Metabolic enzyme levels in human TIG-3 fibroblasts during stepwise immortalization and transformation (targeted panel, part 2)

Parental human TIG-3 fibroblasts, an immortalized derivative expressing hTERT and SV40 large and small T antigens, and immortalized lines additionally transformed with c-Myc or H-RAS G12V were profiled for a panel of metabolic enzymes. Quantification used multiple reaction monitoring against heavy-labelled recombinant protein standards. The series models the progressive steps from normal fibroblast to transformed cell.

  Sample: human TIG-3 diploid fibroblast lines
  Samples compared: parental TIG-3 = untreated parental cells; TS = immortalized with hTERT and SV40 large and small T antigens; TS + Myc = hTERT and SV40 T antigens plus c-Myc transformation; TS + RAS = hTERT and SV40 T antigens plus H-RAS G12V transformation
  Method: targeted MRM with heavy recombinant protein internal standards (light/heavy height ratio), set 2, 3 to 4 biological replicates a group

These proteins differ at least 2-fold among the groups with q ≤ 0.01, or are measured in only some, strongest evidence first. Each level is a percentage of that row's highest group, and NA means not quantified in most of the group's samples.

  SRR Serine racemase [parental TIG-3 = 43, TS = 100, TS + Myc = 15, TS + RAS = 53]
  BLVRA Biliverdin reductase A [parental TIG-3 = 100, TS = 92, TS + Myc = 55, TS + RAS = 40]
  NAGK N-acetyl-D-glucosamine kinase [parental TIG-3 = 88, TS = 100, TS + Myc = 38, TS + RAS = 42]
  PYCRL pyrroline-5-carboxylate reductase-like [parental TIG-3 = 43, TS = 39, TS + Myc = 49, TS + RAS = 100]
  SPR Sepiapterin reductase [parental TIG-3 = 49, TS = 65, TS + Myc = 68, TS + RAS = 100]
  ACSS2 Acetyl-coenzyme A synthetase, cytoplasmic [parental TIG-3 = 89, TS = 95, TS + Myc = 49, TS + RAS = 100]

Pyrroline-5-carboxylate reductase-like (PYCRL), which acts in proline synthesis, and sepiapterin reductase, which acts in tetrahydrobiopterin synthesis, peak in the RAS-transformed line. Biliverdin reductase A falls progressively from parental to RAS-transformed cells. Serine racemase and cytoplasmic acetyl-CoA synthetase are lowest in the Myc line.